Proteome of human Flp-In T-REx HEK293 cells inducibly expressing wild-type, E326K or L444P glucocerebrosidase

GBA1 encodes glucocerebrosidase (GCase), a lysosomal enzyme that breaks down glucosylceramide. Mutations in GBA1 cause Gaucher disease and are the most common genetic risk factor for Parkinson's disease. L444P is a severe Gaucher mutation and E326K a milder variant linked to Parkinson's risk; both tend to produce misfolded enzyme that is degraded in the ER. HEK293 lines carrying a doxycycline-inducible V5-FLAG-tagged wild-type or mutant GCase, or an empty vector, were induced with 50 ng/ml doxycycline for 48 h and whole-cell lysates were compared.

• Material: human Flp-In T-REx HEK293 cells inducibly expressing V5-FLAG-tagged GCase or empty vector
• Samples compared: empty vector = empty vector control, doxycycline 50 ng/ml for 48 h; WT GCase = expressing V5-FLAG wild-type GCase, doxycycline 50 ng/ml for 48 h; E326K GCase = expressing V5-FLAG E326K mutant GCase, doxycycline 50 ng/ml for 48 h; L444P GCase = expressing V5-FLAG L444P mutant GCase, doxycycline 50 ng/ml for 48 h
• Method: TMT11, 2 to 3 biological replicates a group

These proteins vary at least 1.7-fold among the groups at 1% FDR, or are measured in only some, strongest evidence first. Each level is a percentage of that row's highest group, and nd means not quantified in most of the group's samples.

GBA (Glucosylceramidase) [A0A0G2JLB3]: empty vector = 16, WT GCase = 100, E326K GCase = 80, L444P GCase = 56; HSPB1 (Heat shock protein beta-1) [P04792]: empty vector = 100, WT GCase = 14, E326K GCase = 14, L444P GCase = 19; BST2 (Bone marrow stromal antigen 2) [Q10589]: empty vector = 100, WT GCase = 9, E326K GCase = 13, L444P GCase = 13; CRABP2 (Cellular retinoic acid-binding protein 2) [P29373]: empty vector = 100, WT GCase = 31, E326K GCase = 16, L444P GCase = 21; GSTM2 (Glutathione S-transferase Mu 2) [E9PHN7]: empty vector = 19, WT GCase = 36, E326K GCase = 100, L444P GCase = 60; SQOR (Sulfide:quinone oxidoreductase, mitochondrial) [Q9Y6N5]: empty vector = 100, WT GCase = 40, E326K GCase = 64, L444P GCase = 29; SCIN (Scinderin) [Q9Y6U3]: empty vector = 100, WT GCase = 33, E326K GCase = 38, L444P GCase = 28; PDIA4 (Protein disulfide-isomerase A4) [P13667]: empty vector = 34, WT GCase = 100, E326K GCase = 84, L444P GCase = 79; HSPA5 (Endoplasmic reticulum chaperone BiP) [P11021]: empty vector = 32, WT GCase = 100, E326K GCase = 92, L444P GCase = 79; HYOU1 (Hypoxia up-regulated protein 1) [Q9Y4L1]: empty vector = 40, WT GCase = 100, E326K GCase = 96, L444P GCase = 78; CRELD2 (Protein disulfide isomerase CRELD2) [Q6UXH1]: empty vector = 31, WT GCase = 93, E326K GCase = 100, L444P GCase = 67; MAP7D2 (MAP7 domain-containing protein 2) [Q96T17]: empty vector = 100, WT GCase = 30, E326K GCase = 92, L444P GCase = 54; CRELD1 (Protein disulfide isomerase CRELD1) [Q96HD1]: empty vector = 37, WT GCase = 89, E326K GCase = 100, L444P GCase = 78; KRT19 (Keratin, type I cytoskeletal 19) [P08727]: empty vector = 86, WT GCase = 37, E326K GCase = 100, L444P GCase = 35; KCTD12 (BTB/POZ domain-containing protein KCTD12) [Q96CX2]: empty vector = 100, WT GCase = 33, E326K GCase = 51, L444P GCase = 37; HMGCS1 (Hydroxymethylglutaryl-CoA synthase, cytoplasmic) [Q01581]: empty vector = 46, WT GCase = 100, E326K GCase = 93, L444P GCase = 68; MAPK13 (Mitogen-activated protein kinase 13) [O15264]: empty vector = 100, WT GCase = 42, E326K GCase = 84, L444P GCase = 37; HSP90B1 (Endoplasmin) [P14625]: empty vector = 39, WT GCase = 96, E326K GCase = 100, L444P GCase = 83; DPYSL3 (Dihydropyrimidinase-related protein 3) [Q14195]: empty vector = 100, WT GCase = 90, E326K GCase = 82, L444P GCase = 44; AS3MT (Arsenite methyltransferase) [Q9HBK9]: empty vector = 100, WT GCase = 42, E326K GCase = 63, L444P GCase = 49.
CDK6 (Cyclin-dependent kinase 6) [Q00534]: empty vector = 44, WT GCase = 90, E326K GCase = 100, L444P GCase = 79; PTBP2 (Polypyrimidine tract-binding protein 2) [Q9UKA9]: empty vector = 42, WT GCase = 96, E326K GCase = 100, L444P GCase = 99; EFNB2 (Ephrin-B2) [P52799]: empty vector = 100, WT GCase = 60, E326K GCase = 50, L444P GCase = 69; GSTZ1 (Glutathione transferase zeta 1 (Maleylacetoacetate isomerase), isoform CRA_c) [A0A0C4DFM0]: empty vector = 47, WT GCase = 67, E326K GCase = 100, L444P GCase = 58; POGLUT2 (Protein O-glucosyltransferase 2) [Q6UW63]: empty vector = 100, WT GCase = 53, E326K GCase = 54, L444P GCase = 49; SDF2L1 (Stromal cell-derived factor 2-like protein 1) [Q9HCN8]: empty vector = 46, WT GCase = 96, E326K GCase = 100, L444P GCase = 77; PRXL2A (Peroxiredoxin-like 2A) [Q9BRX8]: empty vector = 47, WT GCase = 77, E326K GCase = 57, L444P GCase = 100; PDIA6 (Protein disulfide-isomerase A6) [Q15084]: empty vector = 48, WT GCase = 100, E326K GCase = 100, L444P GCase = 80; SLC39A14 (Metal cation symporter ZIP14) [Q15043]: empty vector = 52, WT GCase = 76, E326K GCase = 75, L444P GCase = 100; CYP51A1 (Lanosterol 14-alpha demethylase) [Q16850]: empty vector = 43, WT GCase = 91, E326K GCase = 100, L444P GCase = 67; P4HB (Protein disulfide-isomerase) [H7BZ94]: empty vector = 52, WT GCase = 93, E326K GCase = 100, L444P GCase = 81; GPX4 (Glutathione peroxidase) [A0A087WT12]: empty vector = 100, WT GCase = 56, E326K GCase = 52, L444P GCase = 51; RFTN1 (Raft-linking protein, isoform CRA_c) [G3XAJ6]: empty vector = 100, WT GCase = 62, E326K GCase = 74, L444P GCase = 51; CA2 (Carbonic anhydrase 2) [P00918]: empty vector = 100, WT GCase = 56, E326K GCase = 49, L444P GCase = 53; HSD17B7 (3-keto-steroid reductase/17-beta-hydroxysteroid dehydrogenase 7) [P56937]: empty vector = 53, WT GCase = 90, E326K GCase = 100, L444P GCase = 77; CAVIN1 (Caveolae-associated protein 1) [Q6NZI2]: empty vector = 100, WT GCase = 52, E326K GCase = 61, L444P GCase = 50; IDI1 (Isopentenyl-diphosphate Delta-isomerase 1) [Q13907]: empty vector = 53, WT GCase = 83, E326K GCase = 100, L444P GCase = 70; DLD (Dihydrolipoyl dehydrogenase, mitochondrial) [P09622]: empty vector = 56, WT GCase = 87, E326K GCase = 100, L444P GCase = 87; DHRS7 (Dehydrogenase/reductase SDR family member 7) [Q9Y394]: empty vector = 58, WT GCase = 66, E326K GCase = 100, L444P GCase = 56; CLU (Clusterin) [P10909]: empty vector = 100, WT GCase = 62, E326K GCase = 51, L444P GCase = 54.
TMED9 (Transmembrane emp24 domain-containing protein 9) [Q9BVK6]: empty vector = 57, WT GCase = 89, E326K GCase = 100, L444P GCase = 73; EPPK1 (Epiplakin) [P58107]: empty vector = 97, WT GCase = 55, E326K GCase = 100, L444P GCase = 87; PGRMC2 (Membrane-associated progesterone receptor component 2) [O15173]: empty vector = 57, WT GCase = 100, E326K GCase = 98, L444P GCase = 99; SOX9 (Transcription factor SOX-9) [P48436]: empty vector = 42, WT GCase = 100, E326K GCase = 72, L444P GCase = 57; GYG1 (Glycogenin-1) [P46976]: empty vector = 100, WT GCase = 60, E326K GCase = 70, L444P GCase = 49; ACP1 (Low molecular weight phosphotyrosine protein phosphatase) [P24666]: empty vector = 88, WT GCase = 57, E326K GCase = 94, L444P GCase = 100; PLCH1 (1-phosphatidylinositol 4,5-bisphosphate phosphodiesterase eta-1) [Q4KWH8]: empty vector = 44, WT GCase = 100, E326K GCase = 96, L444P GCase = 93; HSD17B8 ((3R)-3-hydroxyacyl-CoA dehydrogenase) [Q92506]: empty vector = 48, WT GCase = 69, E326K GCase = 100, L444P GCase = 82; DCXR (L-xylulose reductase) [J3KS22]: empty vector = 100, WT GCase = 53, E326K GCase = 66, L444P GCase = 66; OXCT1 (Succinyl-CoA:3-ketoacid coenzyme A transferase 1, mitochondrial) [P55809]: empty vector = 100, WT GCase = 72, E326K GCase = 66, L444P GCase = 56; KRT8 (Keratin, type II cytoskeletal 8) [P05787]: empty vector = 100, WT GCase = 73, E326K GCase = 92, L444P GCase = 54; METTL7A (Methyltransferase-like protein 7A) [F8VQX6]: empty vector = 45, WT GCase = 58, E326K GCase = 100, L444P GCase = 62; DNAJB11 (DnaJ homolog subfamily B member 11) [Q9UBS4]: empty vector = 57, WT GCase = 100, E326K GCase = 100, L444P GCase = 83; TMED3 (Transmembrane emp24 domain-containing protein 3) [Q9Y3Q3]: empty vector = 55, WT GCase = 68, E326K GCase = 100, L444P GCase = 56; FAS (Tumor necrosis factor receptor superfamily member 6) [P25445]: empty vector = 81, WT GCase = 72, E326K GCase = 100, L444P GCase = 50; NUCB1 (Nucleobindin-1) [Q02818]: empty vector = 54, WT GCase = 72, E326K GCase = 100, L444P GCase = 61; HDHD5 (Haloacid dehalogenase-like hydrolase domain-containing 5) [Q9BXW7]: empty vector = 100, WT GCase = 59, E326K GCase = 55, L444P GCase = 56; EEF1A2 (Elongation factor 1-alpha 2) [Q05639]: empty vector = 100, WT GCase = 72, E326K GCase = 54, L444P GCase = 60; ASNS (Asparagine synthetase [glutamine-hydrolyzing]) [P08243]: empty vector = 56, WT GCase = 80, E326K GCase = 100, L444P GCase = 75; HERPUD1 (Homocysteine-responsive endoplasmic reticulum-resident ubiquitin-like domain member 1 protein) [Q15011]: empty vector = 50, WT GCase = 100, E326K GCase = 97, L444P GCase = 95.
HSPA13 (Heat shock 70 kDa protein 13) [P48723]: empty vector = 51, WT GCase = 90, E326K GCase = 100, L444P GCase = 91; PALM (Paralemmin-1) [O75781]: empty vector = 100, WT GCase = 44, E326K GCase = 54, L444P GCase = 60; MAD2L1 (Mitotic spindle assembly checkpoint protein MAD2A) [Q13257]: empty vector = 57, WT GCase = 96, E326K GCase = 92, L444P GCase = 100; PDE5A (Phosphodiesterase) [G5E9C5]: empty vector = 54, WT GCase = 100, E326K GCase = 98, L444P GCase = 84; DTX3L (E3 ubiquitin-protein ligase DTX3L) [Q8TDB6]: empty vector = 100, WT GCase = 57, E326K GCase = 52, L444P GCase = 58; DYNLT3 (Dynein light chain Tctex-type 3) [A6NGJ0]: empty vector = 100, WT GCase = 55, E326K GCase = 49, L444P GCase = 57; PRKCZ (Protein kinase C zeta type) [Q05513]: empty vector = 56, WT GCase = 98, E326K GCase = 100, L444P GCase = 78; ZNF239 (Zinc finger protein 239) [Q16600]: empty vector = 100, WT GCase = 78, E326K GCase = 84, L444P GCase = 53; NUS1 (Dehydrodolichyl diphosphate synthase complex subunit NUS1) [Q96E22]: empty vector = 57, WT GCase = 100, E326K GCase = 96, L444P GCase = 89; MANF (Mesencephalic astrocyte-derived neurotrophic factor) [A8K878]: empty vector = 53, WT GCase = 96, E326K GCase = 100, L444P GCase = 83; CCDC167 (Coiled-coil domain-containing protein 167) [Q9P0B6]: empty vector = 56, WT GCase = 96, E326K GCase = 100, L444P GCase = 86; LPCAT2 (Lysophosphatidylcholine acyltransferase 2) [Q7L5N7]: empty vector = 100, WT GCase = 57, E326K GCase = 56, L444P GCase = 59; SEC11C (Signal peptidase complex catalytic subunit SEC11) [B4DI03]: empty vector = 49, WT GCase = 100, E326K GCase = 91, L444P GCase = 75; PACSIN1 (Protein kinase C and casein kinase substrate in neurons protein 1) [F6U236]: empty vector = 100, WT GCase = 56, E326K GCase = 52, L444P GCase = 65; SSR2 (Translocon-associated protein subunit beta) [P43308]: empty vector = 57, WT GCase = 100, E326K GCase = 88, L444P GCase = 81; LARP1B (La-related protein 1B) [Q659C4]: empty vector = 52, WT GCase = 100, E326K GCase = 93, L444P GCase = 86; ING1 (Inhibitor of growth protein) [A0A0C4DFW2]: empty vector = 100, WT GCase = 63, E326K GCase = 57, L444P GCase = 60; TSPAN13 (Tetraspanin-13) [O95857]: empty vector = 100, WT GCase = 66, E326K GCase = 48, L444P GCase = 89; CDO1 (Cysteine dioxygenase type 1) [Q16878]: empty vector = 86, WT GCase = 63, E326K GCase = 100, L444P GCase = 52; FTL (Ferritin light chain) [P02792]: empty vector = 100, WT GCase = 75, E326K GCase = 61, L444P GCase = 56.
EXD2 (Exonuclease 3'-5' domain-containing protein 2) [Q9NVH0]: empty vector = 58, WT GCase = 79, E326K GCase = 100, L444P GCase = 70; ADI1 (Acireductone dioxygenase) [Q9BV57]: empty vector = 100, WT GCase = 51, E326K GCase = 84, L444P GCase = 75; GDAP1 (Ganglioside-induced differentiation-associated protein 1) [Q8TB36]: empty vector = 64, WT GCase = 54, E326K GCase = 100, L444P GCase = 75; FUT11 (GDP-fucose protein O-fucosyltransferase 4) [Q495W5]: empty vector = 100, WT GCase = 58, E326K GCase = 56, L444P GCase = 61; UBXN8 (UBX domain-containing protein 8) [A0A087WT23]: empty vector = 55, WT GCase = 89, E326K GCase = 83, L444P GCase = 100.

GCase itself is highest in the wild-type line and lower in the E326K and L444P lines, in line with faster turnover of misfolded variants. ER folding machinery (BiP/HSPA5, HYOU1, endoplasmin, PDIA4, PDIA6, P4HB, CRELD1, CRELD2, SDF2L1) is higher in all GCase-expressing lines than in the empty-vector line, consistent with the extra load of an overexpressed glycoprotein moving through the secretory pathway. Each line was generated separately, so proteins that stand out only in the empty-vector line without a clear link to GCase, such as HSPB1, BST2 and CRABP2, may reflect differences between the lines rather than GCase expression.